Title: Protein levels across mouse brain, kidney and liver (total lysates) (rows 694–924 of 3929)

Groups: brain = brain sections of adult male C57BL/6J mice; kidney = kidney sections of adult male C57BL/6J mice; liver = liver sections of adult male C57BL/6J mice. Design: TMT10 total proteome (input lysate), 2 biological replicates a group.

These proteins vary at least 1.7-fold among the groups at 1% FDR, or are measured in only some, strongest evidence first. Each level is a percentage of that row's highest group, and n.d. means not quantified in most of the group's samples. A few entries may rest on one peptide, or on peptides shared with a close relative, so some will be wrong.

gene_name	protein_name	brain	kidney	liver
Upb1	Beta-ureidopropionase	12	26	100
Nrxn1	Neurexin-1	100	15	22
Sc5d	Lathosterol oxidase	11	14	100
Prox1	Prospero homeobox protein 1	22	12	100
Atp6v0d1	V-type proton ATPase subunit d 1	100	23	15
Gstt3	Glutathione S-transferase theta-3	9	48	100
Abcc6	ATP-binding cassette sub-family C member 6	15	22	100
Nebl	LIM zinc-binding domain-containing Nebulette	100	34	15
Lonp2	Lon protease homolog 2, peroxisomal	15	40	100
Zfp28	Zinc finger protein 28	100	15	9
Ebpl	Emopamil-binding protein-like	12	6	100
Syn3	Synapsin-3	100	16	12
Tmem179	Transmembrane protein 179	100	11	9
Ugt3a1	UDP-glucuronosyltransferase 3A1	15	100	40
Mup3	Major urinary protein 3	12	15	100
Cdhr5	Cadherin-related family member 5	14	100	19
Slc13a2	Solute carrier family 13 member 2	11	100	16
Slc47a1	Multidrug and toxin extrusion protein 1	9	100	18
Psd3	PH and SEC7 domain-containing protein 3	100	14	20
Dhcr24	Delta(24)-sterol reductase	14	35	100
Ndrg1	N-myc downstream regulated gene 1	29	100	12
Dmxl2	DmX-like protein 2	100	14	16
Gpm6a	Neuronal membrane glycoprotein M6-a	100	15	21
Apob	Apolipoprotein B-100	16	19	100
Camk2b	Calcium/calmodulin-dependent protein kinase type II subunit beta	100	14	15
Cmah	Cytidine monophosphate-N-acetylneuraminic acid hydroxylase	13	19	100
Ttyh1	Protein tweety homolog 1	100	14	15
Cyp4f14	Leukotriene-B4 omega-hydroxylase 3	14	13	100
Aldh1l1	Cytosolic 10-formyltetrahydrofolate dehydrogenase	14	32	100
Grin1	Glutamate receptor ionotropic, NMDA 1	100	17	15
Slc2a2	Solute carrier family 2, facilitated glucose transporter member 2	14	44	100
Scn4b	Sodium channel beta4 subunit	100	14	7
Akr1a1	Alcohol dehydrogenase	14	100	35
Fbp2	Fructose-1,6-bisphosphatase isozyme 2	15	100	8
Decr2	2-4-dienoyl-Coenzyme A reductase 2, peroxisomal	14	48	100
Plppr2	Phospholipid phosphatase-related protein type 2	100	22	7
Rab15	Ras-related protein Rab-15	100	13	15
Nptx1	Neuronal pentraxin 1	100	13	10
Atp1b2	Sodium/potassium-transporting ATPase subunit beta-2	100	15	17
Bcam	Basal cell adhesion molecule	32	100	14
Gpr158	Metabotropic glycine receptor	100	15	16
Cdh13	Cadherin-13	100	19	16
Hsd3b7	3 beta-hydroxysteroid dehydrogenase type 7	17	15	100
L1cam	Neural cell adhesion molecule L1	100	26	15
Sh3glb2	Endophilin-B2	100	14	15
Iglon5	IgLON family member 5	100	14	23
Mrc1	Macrophage mannose receptor 1	17	16	100
Shank1	SH3 and multiple ankyrin repeat domains protein 1	100	16	18
Slc6a1	Sodium- and chloride-dependent GABA transporter 1	100	16	16
Cyp3a11	Cytochrome P450 3A11	13	17	100
Scamp5	Secretory carrier-associated membrane protein 5	100	9	8
Gnaq	Guanine nucleotide-binding protein G(q) subunit alpha	100	33	16
Ephx1	Epoxide hydrolase 1	13	21	100
Dtx3l	E3 ubiquitin-protein ligase DTX3L	14	18	100
Ppp1r9b	Neurabin-2	100	22	12
Mocos	Molybdenum cofactor sulfurase	14	30	100
Pxk	PX domain-containing protein kinase-like protein	6	100	n.d.
Atp1a1	Sodium/potassium-transporting ATPase subunit alpha-1	33	100	15
Ppp3ca	Protein phosphatase 3 catalytic subunit alpha	100	16	10
Pcsk2	Neuroendocrine convertase 2	100	12	8
Prkca	Protein kinase C	100	24	15
Ca15	Carbonic anhydrase 15	11	100	16
Cap2	Adenylyl cyclase-associated protein 2	100	16	15
Ttc39c	RIKEN cDNA 2810439F02	20	11	100
Ppfia2	Liprin-alpha 2	100	17	14
Cyfip2	Cytoplasmic FMR1-interacting protein 2	100	22	14
Scai	Protein SCAI	100	13	11
Slco4c1	Solute carrier organic anion transporter family member 4C1	10	100	8
Atp6v1c1	V-type proton ATPase subunit C 1	100	56	15
Gm45208	PRA1 family protein	100	18	11
Tnik	Tnik protein	100	17	15
Slc22a2	Solute carrier family 22 member 2	14	100	8
Hsd11b1	11-beta-hydroxysteroid dehydrogenase 1	14	21	100
Mras	Ras-related protein M-Ras	100	25	15
Cryz	Quinone oxidoreductase	15	100	30
Spock2	Testican-2	100	13	19
Bcan	Brevican core protein	100	16	20
Nptn	Neuroplastin	100	16	16
Dlgap2	Disks large-associated protein 2	100	14	16
Ephx2	Bifunctional epoxide hydrolase 2	15	52	100
Acad11	Acyl-CoA dehydrogenase family member 11	15	100	71
Pde1b	Dual specificity calcium/calmodulin-dependent 3',5'-cyclic nucleotide phosphodiesterase 1B	100	14	16
Adhfe1	Hydroxyacid-oxoacid transhydrogenase, mitochondrial	16	100	61
Scn2b	Sodium channel beta2 subunit	100	13	15
Ntrk2	BDNF/NT-3 growth factors receptor	100	12	24
Pdk3	Pdk3 protein	94	100	15
Grm2	Metabotropic glutamate receptor 2	100	17	14
Rap1gap2	Rap1 GTPase-activating protein 2	100	22	15
Slc23a2	Solute carrier family 23 member 2	100	25	13
C8a	Complement component C8 alpha chain	14	35	100
Evi2a	Protein EVI2A	100	11	12
Acss1	Acetyl-coenzyme A synthetase	21	100	15
Slc22a17	Solute carrier family 22 member 17	100	19	12
Sfxn2	Sideroflexin	15	99	100
Mia2	Melanoma inhibitory activity protein 2	11	72	100
Slc6a7	Sodium-dependent proline transporter	100	15	14
Pam	Peptidyl-glycine alpha-amidating monooxygenase	100	25	15
Clrn3	Clarin-3	8	100	23
Lamp2	Lysosome-associated membrane glycoprotein 2	16	65	100
F3	Tissue factor	100	13	10
Cnr1	Cannabinoid receptor 1	100	13	9
Rida	2-iminobutanoate/2-iminopropanoate deaminase	14	100	96
Fggy	FGGY carbohydrate kinase domain-containing protein	16	59	100
Susd2	Sushi domain-containing protein 2	15	100	13
Col18a1	Collagen alpha-1(XVIII) chain	16	100	44
S1pr5	Sphingosine 1-phosphate receptor 5	100	16	11
Fbn1	Fibrillin-1	15	100	21
Caskin1	Caskin-1	100	17	16
Ppm1e	Protein phosphatase 1E	100	19	13
Atp6v1e1	V-type proton ATPase subunit E 1	100	58	16
Pls1	Plastin-1	30	100	12
Rtp3	Receptor-transporting protein 3	11	12	100
Map1lc3a	Microtubule-associated protein 1 light chain 3 alpha	100	15	17
Samd9l	Sterile alpha motif domain-containing protein 9-like	17	100	23
Fdps	Farnesyl pyrophosphate synthase	17	13	100
Ush1c	Harmonin	16	100	17
Rufy3	Protein RUFY3	100	30	13
Trio	Triple functional domain protein	100	22	17
Acot7	Cytosolic acyl coenzyme A thioester hydrolase	100	15	18
Rdh10	Retinol dehydrogenase 10	15	100	64
Gabrb1	Gamma-aminobutyric acid receptor subunit beta-1	100	12	12
Map2k1	Dual specificity mitogen-activated protein kinase kinase 1	100	15	20
Slc22a28	Predicted gene, EG434674	15	99	100
Ces1g	Carboxylic ester hydrolase	14	14	100
Slc1a1	Excitatory amino acid transporter 3	31	100	15
Cntnap2	Contactin-associated protein-like 2	100	15	13
Septin4	Septin-4	100	22	17
Sv2b	Synaptic vesicle glycoprotein 2B	100	12	14
Plxna1	Plexin-A1	100	28	15
Mylk	Myosin light chain kinase, smooth muscle	16	100	35
Lipa	Lysosomal acid lipase/cholesteryl ester hydrolase	13	35	100
Coro2a	Coronin	100	23	14
Dab2	Disabled homolog 2	15	100	21
Cgn	Cingulin	16	41	100
Agpat4	1-acyl-sn-glycerol-3-phosphate acyltransferase delta	100	15	11
Cacng2	Voltage-dependent calcium channel gamma-2 subunit	100	6	48
Tppp3	Tubulin polymerization-promoting protein family member 3	100	13	15
Pxmp2	Peroxisomal membrane protein 2	12	44	100
Acsbg1	Long-chain-fatty-acid--CoA ligase ACSBG1	100	16	20
H6pd	GDH/6PGL endoplasmic bifunctional protein	16	47	100
Adk	Adenosine kinase	16	18	100
B4YDY0	Small conductance calcium-activated potassium channel protein 2	100	10	33
Acacb	Acetyl-CoA carboxylase 2	16	22	100
Zfp37	Zinc finger protein 37	15	43	100
Abcg8	ATP-binding cassette sub-family G member 8	11	9	100
Btbd8	BTB/POZ domain-containing protein 8	100	17	16
Col4a5	Protein Col4a5	18	100	9
Arhgef9	Rho guanine nucleotide exchange factor 9	100	13	16
Gdi1	Rab GDP dissociation inhibitor alpha	100	17	18
Agl	Protein Agl	28	16	100
Brinp1	BMP/retinoic acid-inducible neural-specific protein 1	100	14	14
Cpox	Oxygen-dependent coproporphyrinogen-III oxidase, mitochondrial	16	81	100
Lrpap1	Alpha-2-macroglobulin receptor-associated protein	14	100	28
Anks1b	Ankyrin repeat and sterile alpha motif domain-containing protein 1B	100	15	13
Ddo	D-aspartate oxidase	11	100	11
Fbxo41	F-box only protein 41	100	17	15
Coro2b	Coronin-2B	100	18	16
Apba1	Amyloid-beta A4 precursor protein-binding family A member 1	100	13	20
Dlgap1	Disks large-associated protein 1	100	10	7
Slc38a1	Sodium-coupled neutral amino acid symporter 1	100	13	17
Slc6a19	Transporter	22	100	17
Chl1	Neural cell adhesion molecule L1-like protein	100	20	16
D3Z1N9		16	41	100
Fam151a	Protein FAM151A	12	100	13
Slc25a17	Peroxisomal membrane protein PMP34	14	100	61
Acot12	Acyl-CoA thioesterase 12	16	100	54
Gprc5c	G protein-coupled receptor, family C, group 5, member C	16	100	21
Akt3	RAC-gamma serine/threonine-protein kinase	100	14	51
Aldh16a1	Aldehyde dehydrogenase family 16 member A1	15	59	100
Fcgr2b	Low affinity immunoglobulin gamma Fc region receptor II	14	36	100
Csrp3	Cysteine and glycine-rich protein 3	30	9	100
Nat2	Arylamine N-acetyltransferase 2	14	56	100
Gbe1	1,4-alpha-glucan-branching enzyme	15	20	100
Cbarp	Voltage-dependent calcium channel beta subunit-associated regulatory protein	100	12	13
Atp6ap2	Renin receptor	100	18	12
Ncald	Neurocalcin-delta	100	9	11
S1pr1	Sphingosine 1-phosphate receptor 1	100	16	27
Pde4b	Phosphodiesterase	100	17	15
Fbxo2	F-box only protein 2	100	8	14
Clcnkb	Chloride channel protein ClC-Kb	16	100	12
Akr1c12	Aldo-keto reductase a	16	16	100
Slc6a20a	Transporter	14	100	13
Anxa2	Annexin A2	17	100	40
Acsl6	Long chain acyl-CoA synthetase 6 isoform 3	100	17	31
Hapln4	Hyaluronan and proteoglycan link protein 4	100	18	15
Aldh3a2	Aldehyde dehydrogenase	15	48	100
Mapre3	Microtubule-associated protein	100	14	13
Irgm1	Immunity-related GTPase family M protein 1	17	79	100
Abcg2	ATP-binding cassette sub-family G member 2	17	100	24
Rps6ka2	Ribosomal protein S6 kinase alpha-2	100	14	14
Ndufv3	NADH dehydrogenase [ubiquinone] flavoprotein 3, mitochondrial	42	100	16
Slc13a3	Solute carrier family 13 member 3	20	100	13
Ywhag	14-3-3 protein gamma	100	15	23
Rundc3b	Gene model 440, (NCBI)	100	12	9
Adi1	Acireductone dioxygenase	16	23	100
Ptprs	Receptor-type tyrosine-protein phosphatase S	100	16	17
Rab23	RAB23, member RAS oncogene family, isoform CRA_a	100	29	15
Dlgap4	Disks large-associated protein 4	100	16	15
Lamc1	Laminin subunit gamma-1	32	100	16
Phyh	Phytanoyl-CoA dioxygenase, peroxisomal	15	54	100
Gsk3a	Glycogen synthase kinase-3 alpha	100	25	15
Kcnab2	Voltage-gated potassium channel subunit beta-2	100	11	10
Ca8	Carbonic anhydrase-related protein	100	10	28
Cntfr	Ciliary neurotrophic factor receptor subunit alpha	100	22	13
Rap2a	Ras-related protein Rap-2a	100	11	17
Cit	Citron Rho-interacting kinase	100	24	16
Mgam	Protein Mgam	17	100	35
Dagla	Diacylglycerol lipase-alpha	100	15	17
Sgip1	SH3-containing GRB2-like protein 3-interacting protein 1	100	18	20
Sult1b1	Sulfotransferase 1B1	12	15	100
Tenm4	Teneurin-4	100	19	17
Rapgef4	Rap guanine nucleotide exchange factor 4	100	17	34
Acnat1	Acyl-coenzyme A amino acid N-acyltransferase 1	15	100	62
Dhcr7	7-dehydrocholesterol reductase	17	23	100
Obsl1	Obscurin-like protein 1	100	27	12
Rpl24	Large ribosomal subunit protein eL24	15	42	100
A0A140T8M7	Protein Rpl23a-ps3	18	57	100
Ddt	D-dopachrome decarboxylase	13	28	100
Ablim2	Actin-binding LIM protein 2	100	16	16
Cntn2	Contactin-2	100	16	19
Elovl1	Elongation of very long chain fatty acids protein	14	100	94
Plcb1	1-phosphatidylinositol 4,5-bisphosphate phosphodiesterase beta-1	100	21	17
Igha	Protein Igha	14	21	100
Kyat1	Ccbl1 protein	15	49	100
2010300C02Rik	Protein 2010300C02Rik	100	11	21
Fkbp11	Peptidyl-prolyl cis-trans isomerase FKBP11	12	14	100
Aqp1	Aquaporin-1	17	100	28
Kras	GTPase KRas	100	53	17
Sez6l2	Seizure 6-like protein 2	100	54	13
Abca6	ATP-binding cassette sub-family A member 6	16	16	100
Ctsz	Cathepsin Z	17	51	100